**Lipidome of mouse bone marrow-derived macrophages from wild-type and MyD88-deficient mice stimulated with TLR2, TLR3, TLR4, TLR7 or TLR9 ligands [1-196 of 393]**

Bone marrow-derived macrophages from wild-type and MyD88 knockout C57BL/6J mice were left untreated or stimulated for 48 h with ligands for TLR2, TLR3, TLR4, TLR7 or TLR9. Their lipids were then measured by shotgun lipidomics. MyD88 is the adaptor that carries signals from TLR2, TLR7 and TLR9 and part of the TLR4 signal. TLR3 signals through TRIF, and TLR4 also uses TRIF.

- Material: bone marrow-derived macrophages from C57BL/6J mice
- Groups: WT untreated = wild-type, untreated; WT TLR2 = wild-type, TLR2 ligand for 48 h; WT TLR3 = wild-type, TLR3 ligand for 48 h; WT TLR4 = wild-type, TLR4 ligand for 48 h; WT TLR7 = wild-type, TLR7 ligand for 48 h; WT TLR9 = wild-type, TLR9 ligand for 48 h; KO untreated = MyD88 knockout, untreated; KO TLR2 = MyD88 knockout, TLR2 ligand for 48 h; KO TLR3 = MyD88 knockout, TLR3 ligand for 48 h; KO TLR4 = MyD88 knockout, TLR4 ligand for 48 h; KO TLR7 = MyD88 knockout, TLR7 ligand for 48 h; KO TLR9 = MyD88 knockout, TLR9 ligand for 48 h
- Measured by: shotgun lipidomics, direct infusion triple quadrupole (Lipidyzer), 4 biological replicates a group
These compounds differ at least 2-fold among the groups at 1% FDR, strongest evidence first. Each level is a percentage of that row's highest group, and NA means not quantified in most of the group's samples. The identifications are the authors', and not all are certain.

name	WT untreated	WT TLR2	WT TLR3	WT TLR4	WT TLR7	WT TLR9	KO untreated	KO TLR2	KO TLR3	KO TLR4	KO TLR7	KO TLR9
TG 16:0_31:0	<1	12	20	58	100	29	<1	<1	13	21	<1	<1
TG 16:0_31:1	<1	13	32	44	100	34	<1	<1	21	13	<1	<1
CE 20:1	1	<1	100	19	12	4	1	<1	82	3	2	2
TG 18:1_31:0	1	15	36	53	100	36	1	1	24	16	1	<1
TG 16:0_33:1	1	15	37	53	100	35	1	1	27	14	1	<1
TG 22:6_33:1	1	5	100	34	48	15	1	1	81	8	1	1
TG 15:0_32:0	1	14	29	71	100	29	1	1	19	26	2	1
TG 14:0_32:0	2	13	53	100	97	25	2	1	32	35	2	1
CE 22:5	3	<1	97	8	3	1	2	2	100	2	3	4
TG 22:6_32:0	2	4	100	52	28	7	1	1	68	11	2	1
TG 18:1_31:1	2	21	56	42	100	45	2	2	39	10	2	1
TG 18:1_40:1	1	5	100	39	23	10	1	1	67	4	2	1
TG 18:0_31:0	2	15	42	81	100	35	2	2	27	35	2	1
TG 16:0_30:0	2	14	51	100	99	26	2	2	31	37	2	1
TG 22:6_36:1	2	2	100	27	11	4	1	2	75	3	2	1
TG 16:0_33:0	2	14	43	84	100	32	2	2	29	29	2	1
TG 22:6_34:0	2	2	100	38	16	5	1	1	71	6	2	1
TG 16:0_40:1	2	7	100	67	37	13	1	2	65	11	2	1
TG 22:5_32:0	2	3	100	47	24	8	2	2	76	11	2	1
TG 15:0_34:1	2	17	42	65	100	37	2	2	29	18	2	1
CE 14:0	2	3	100	37	31	8	1	2	77	15	2	2
TG 18:0_40:6	2	1	100	23	10	4	2	1	76	3	2	2
TG 22:5_36:1	2	2	100	23	11	5	1	2	80	3	2	2
TG 22:5_34:0	2	2	100	34	15	5	2	2	75	6	2	1
CE 20:3	3	1	85	6	2	2	3	3	100	3	5	6
TG 16:0_33:2	2	18	55	45	100	41	2	2	40	10	2	2
TG 14:0_35:1	2	20	84	77	100	46	2	2	60	24	2	2
TG 16:0_40:5	2	3	100	37	17	6	2	2	77	7	2	2
TG 18:1_40:4	2	2	100	22	12	5	2	2	82	3	3	2
TG 22:6_34:1	2	4	100	41	23	8	2	2	74	6	2	2
CE 18:0	2	2	100	21	13	4	2	2	82	6	2	2
CE 18:1	2	2	100	20	16	5	2	2	86	6	2	2
TG 18:1_40:5	2	2	100	22	11	5	2	2	78	3	2	2
TG 22:4_34:0	2	2	100	34	15	4	2	2	79	7	2	2
TG 18:1_30:0	2	18	81	99	100	32	2	2	53	23	3	2
TG 16:0_40:6	2	3	100	38	19	7	2	2	77	6	3	2
TG 16:0_40:4	2	3	100	35	17	6	2	2	77	8	2	2
TG 14:0_34:1	2	18	77	98	100	31	2	2	51	23	2	2
TG 14:0_34:0	2	14	77	100	72	23	3	2	46	35	2	2
TG 16:0_32:1	2	19	57	84	100	29	3	3	37	20	3	2
TG 18:1_40:6	2	3	100	24	13	6	2	2	78	3	3	2
TG 22:5_34:1	2	4	100	33	19	7	2	2	79	5	3	2
TG 18:0_30:0	3	13	75	100	68	23	3	2	46	37	2	2
TG 18:1_40:2	2	7	100	31	25	13	2	2	72	4	3	2
TG 22:4_34:1	2	4	100	29	17	7	2	2	83	5	2	2
TG 16:0_40:2	2	9	100	54	38	16	2	2	68	9	3	2
TG 18:1_33:0	3	18	78	79	100	41	3	2	54	24	3	2
TG 16:0_38:5	3	6	100	59	29	9	2	2	77	11	3	2
TG 18:0_38:5	2	3	100	40	16	6	2	2	76	6	3	2
TG 18:0_33:1	3	19	80	74	100	43	3	3	55	26	3	2
TG 15:0_34:0	2	17	51	93	100	34	2	2	34	37	3	2
TG 14:0_36:1	3	14	100	85	64	25	3	3	68	22	3	2
TG 14:0_34:2	3	21	83	76	100	34	3	3	53	13	4	2
TG 16:1_33:1	3	21	51	43	100	44	3	2	36	10	3	2
TG 17:0_32:0	3	15	54	100	78	26	3	3	37	33	3	2
TG 22:6_36:2	3	4	100	33	16	8	3	3	78	4	4	2
TG 16:0_38:0	4	11	100	87	47	17	3	3	67	28	3	2
TG 16:1_33:0	3	20	56	66	100	36	3	2	39	17	3	2
TG 22:5_36:2	3	3	100	22	12	7	2	3	83	4	4	3
TG 18:1_33:1	3	21	68	51	100	48	3	3	49	14	3	2
TG 16:1_32:0	4	19	53	77	100	28	4	3	34	19	3	2
TG 14:0_36:2	3	18	100	74	78	31	3	3	69	14	3	2
TG 18:1_38:5	3	4	100	38	21	8	3	3	79	5	4	2
TG 16:1_32:1	3	21	53	57	100	32	4	4	35	10	3	2
TG 20:1_32:1	3	19	100	65	70	32	4	4	68	13	4	2
TG 16:0_35:0	3	15	75	100	85	32	3	3	53	32	3	2
TG 16:0_35:1	3	18	83	84	100	41	3	3	60	21	3	2
TG 16:0_36:4	3	7	100	93	40	13	3	3	76	16	4	3
TG 16:0_38:4	3	5	100	56	24	8	3	3	77	10	3	3
TG 16:0_32:0	3	16	52	100	93	25	3	3	33	41	3	3
TG 18:0_33:0	3	17	78	100	87	35	3	3	51	44	3	3
TG 18:1_35:0	4	14	100	74	65	29	3	3	68	20	4	3
TG 16:0_36:3	3	8	100	62	33	13	4	3	80	12	4	3
CE 17:0	3	4	100	30	18	7	3	3	79	12	3	3
TG 14:0_36:0	4	13	100	96	56	20	4	3	64	35	3	3
TG 16:0_36:7	3	14	76	100	84	33	3	3	53	32	3	3
TG 20:0_32:0	3	13	92	100	61	22	4	3	61	40	3	3
TG 20:2_32:0	4	7	100	49	29	11	4	3	78	14	3	3
TG 20:4_34:0	3	4	100	73	28	8	3	3	72	10	4	3
TG 18:1_37:1	4	12	100	50	48	23	3	3	69	11	4	3
TG 16:0_37:3	3	8	100	40	35	15	3	3	85	12	4	4
TG 18:0_36:4	3	4	100	66	26	9	3	3	74	10	4	3
TG 20:0_34:1	4	14	100	70	44	19	4	3	71	19	4	3
TG 18:1_38:0	3	8	100	46	28	12	3	3	69	11	3	3
TG 18:1_38:4	3	4	100	36	17	7	3	3	81	5	4	3
TG 18:0_36:3	3	4	100	44	19	8	3	3	79	7	4	3
TG 20:4_36:0	4	3	100	54	16	5	4	4	71	6	5	3
TG 18:0_38:4	3	3	100	37	14	6	3	3	74	6	4	3
TG 18:2_32:0	4	9	100	72	42	14	4	4	75	16	4	3
TG 18:1_36:3	4	7	100	38	21	11	4	4	82	6	5	3
TG 20:0_36:2	3	8	100	41	26	14	4	3	77	8	4	3
TG 20:4_36:1	3	4	100	49	21	8	3	3	75	5	5	3
TG 20:3_32:0	3	6	100	57	25	9	3	3	91	15	4	3
TG 18:1_32:1	4	25	89	79	100	40	5	4	61	14	4	3
CE 15:0	3	6	100	33	25	10	3	3	81	17	3	4
TG 16:0_38:3	4	6	100	46	22	9	3	3	79	9	4	3
TG 16:0_38:1	4	14	100	77	50	21	4	4	68	21	4	3
TG 15:0_36:1	3	21	79	79	100	40	4	4	56	28	4	3
TG 20:4_34:1	4	7	100	71	33	12	3	4	82	9	4	3
TG 20:2_34:0	4	5	100	40	18	8	4	4	80	10	4	3
TG 16:0_37:1	4	17	100	85	79	33	4	4	72	23	4	3
TG 18:2_36:1	4	6	100	40	19	9	4	4	79	6	4	3
TG 20:2_34:1	4	8	100	36	21	11	4	4	81	7	5	3
TG 16:0_34:1	4	20	73	100	94	31	5	4	50	26	4	3
TG 18:2_34:0	4	7	100	57	28	10	4	4	76	12	4	3
TG 16:0_37:2	4	17	100	61	65	32	4	4	73	14	4	3
TG 20:1_32:0	4	20	100	98	79	30	4	4	68	28	4	3
TG 16:0_37:0	4	13	98	100	78	29	4	3	69	29	4	3
TG 17:0_34:0	4	14	77	100	57	25	4	4	51	32	4	3
TG 16:0_34:2	5	24	79	87	100	36	5	5	56	15	5	3
TG 18:2_34:1	4	9	100	50	31	13	4	4	77	9	5	3
TG 16:0_38:2	4	15	100	65	51	24	4	4	73	14	5	3
TG 20:1_36:1	4	10	100	46	31	17	4	4	71	10	5	3
TG 18:1_37:3	4	7	100	26	26	12	4	4	83	8	5	3
TG 18:1_38:3	4	5	100	28	15	8	4	4	80	4	5	3
TG 18:0_38:3	4	3	100	34	14	6	4	4	78	7	5	4
TG 18:1_32:0	4	20	83	100	95	32	5	4	57	27	4	3
TG 18:0_35:1	4	14	100	76	57	26	4	4	67	25	4	3
TG 20:3_36:1	4	3	100	31	13	6	4	4	82	4	6	4
TG 18:0_32:1	5	20	100	96	80	30	5	5	68	24	5	3
TG 16:1_34:1	5	24	72	72	100	36	6	5	50	13	5	3
TG 20:1_34:1	5	17	100	66	55	27	5	4	73	13	5	3
TG 18:2_36:0	4	5	100	46	17	7	4	4	73	9	4	3
TG 18:1_37:2	4	11	100	40	37	20	4	4	71	7	5	3
TG 20:3_34:1	4	6	100	37	18	8	4	4	89	6	5	4
CE 16:0	4	5	100	29	23	8	4	4	82	14	4	4
TG 17:0_34:1	5	19	85	100	80	33	5	4	59	24	5	4
TG 18:0_34:2	5	15	100	69	57	23	5	5	70	12	5	4
TG 18:0_38:2	4	9	100	46	25	13	4	4	73	9	5	4
TG 20:2_36:1	4	5	100	27	14	7	4	4	79	5	5	4
TG 20:1_36:2	5	13	100	39	35	20	4	5	75	6	5	4
TG 20:1_34:0	5	15	100	76	45	21	5	5	70	20	5	4
TG 18:0_32:0	5	15	75	100	64	22	5	5	50	41	4	4
TG 18:1_38:2	5	12	100	40	34	20	5	5	76	7	6	4
TG 16:0_35:2	4	24	80	54	100	51	4	4	61	15	5	4
TG 18:2_36:2	5	8	100	35	23	12	5	5	80	5	6	4
TG 16:0_34:0	5	15	70	100	69	23	5	5	46	40	4	4
TG 20:1_34:2	4	18	100	49	52	26	5	5	76	8	6	4
TG 16:0_36:2	5	20	100	86	79	33	6	5	71	15	6	4
TG 18:1_36:1	5	13	100	60	45	21	5	5	71	11	6	4
TG 20:2_36:2	4	6	100	26	16	10	4	5	87	5	6	4
TG 20:3_34:0	4	5	100	49	18	7	4	4	85	11	5	4
TG 18:0_36:2	5	11	100	57	37	17	5	5	72	10	5	4
TG 20:4_36:2	4	7	100	49	26	14	4	5	78	7	6	5
TG 20:3_36:2	4	4	100	26	14	8	4	5	94	5	6	4
TG 17:0_36:1	5	15	100	88	49	21	5	5	68	23	5	4
TG 17:0_36:2	5	16	100	72	49	26	5	5	67	14	6	4
TG 16:1_35:1	6	25	100	69	96	44	5	6	73	14	7	4
TG 17:0_32:1	4	26	80	98	100	41	5	5	52	24	5	4
TG 18:1_36:4	4	9	100	64	30	13	4	4	83	10	6	4
TG 18:1_36:0	6	11	100	66	39	17	5	5	69	16	6	4
TG 16:0_36:1	6	17	100	98	69	27	6	5	69	25	6	4
TG 15:0_36:2	4	23	79	67	100	48	4	4	55	20	5	4
TG 18:1_32:2	5	24	100	56	93	35	5	6	70	11	6	4
TG 18:1_35:1	5	19	100	64	71	35	5	5	72	17	6	4
TG 18:1_36:2	5	17	100	55	53	28	6	6	74	7	6	4
TG 16:1_34:2	5	27	68	54	100	37	6	6	47	8	6	4
TG 16:1_36:1	7	19	100	72	72	30	7	7	70	13	7	4
TG 18:1_37:4	5	9	100	33	38	17	4	5	86	13	5	5
TG 18:0_34:1	6	16	100	92	60	25	6	6	69	24	6	4
TG 18:1_34:1	6	22	100	84	83	35	6	6	71	15	6	4
TG 18:0_36:1	6	10	100	70	35	16	6	5	69	18	6	5
TG 18:1_34:0	6	17	100	88	63	26	6	6	70	22	6	5
CE 22:6	5	5	100	13	7	5	5	5	98	8	6	6
TG 18:1_34:2	6	24	100	68	85	38	6	7	74	9	7	5
TG 18:1_34:3	5	12	100	40	34	15	5	5	81	9	6	5
TG 16:0_36:0	6	15	95	100	58	21	6	6	63	38	6	5
CE 16:1	5	8	100	26	29	12	5	6	84	13	6	6
TG 18:0_36:0	7	12	100	80	38	17	6	7	68	31	6	5
TG 16:1_34:0	7	23	92	100	92	32	7	6	60	24	6	5
TG 16:1_36:0	8	18	100	78	59	24	8	8	66	21	8	5
TG 16:1_36:2	7	27	100	67	94	41	8	7	70	9	8	5
TG 16:1_38:2	6	20	100	50	53	28	6	6	72	7	7	5
TG 22:4_36:2	6	7	100	57	32	75	6	5	88	45	13	61
TG 20:5_36:2	6	11	69	74	38	100	8	8	63	57	14	78
CE 20:5	5	6	83	11	8	5	5	5	100	10	7	6
TG 18:0_34:0	8	14	97	100	47	19	8	7	65	39	6	6
PE P-16:0/16:1	13	58	7	20	100	83	14	14	6	15	16	12
PE O-16:0/16:0	14	53	7	40	100	76	18	18	6	65	19	16
CE 18:2	6	10	99	17	13	9	7	7	100	13	8	7
PE O-16:0/16:1	12	61	7	24	100	85	13	14	7	18	15	12
PE 16:0/16:1	11	70	7	36	100	84	13	13	7	30	14	10
DG 14:0_16:0	8	45	17	57	100	53	8	8	16	56	9	7
PE P-18:1/16:1	22	78	10	24	100	94	25	27	9	16	33	23
PC 16:0/14:1	11	62	23	40	100	91	10	12	19	44	12	9
TG 17:0_30:0	6	19	59	100	77	29	6	6	40	33	7	7
DG 16:0_16:0	12	47	18	56	100	56	11	10	18	66	11	11
TG 15:0_40:7	10	15	100	56	56	29	10	10	87	27	11	14
PE P-14:0/18:1	19	76	16	44	100	84	21	20	12	40	23	18
DG 16:0_16:1	15	58	16	39	100	72	16	19	13	29	17	15
PE P-16:0/16:0	60	84	15	50	100	95	68	69	13	55	78	62
PC 14:0/14:0	15	76	26	84	100	96	17	20	19	98	18	14
TG 14:1_36:1	10	15	100	35	36	19	11	9	71	19	10	11
PE 14:0/18:1	20	88	16	64	100	89	22	22	14	58	25	18
PE 18:1/16:1	24	90	16	49	100	99	27	28	14	37	30	23
CE 20:4	11	15	81	18	14	10	11	12	100	17	15	13

Many triacylglycerol species rise sharply with TLR stimulation in wild-type macrophages, peaking with the TLR3, TLR4 or TLR7 ligand. In MyD88-deficient cells the accumulation is lost after TLR2, TLR7 and TLR9 stimulation, reduced after TLR4 stimulation, and largely kept after TLR3 stimulation, which fits the TRIF-dependent routes. Cholesteryl esters such as CE 20:3, CE 22:5 and CE 18:0 peak with the TLR3 ligand in both genotypes.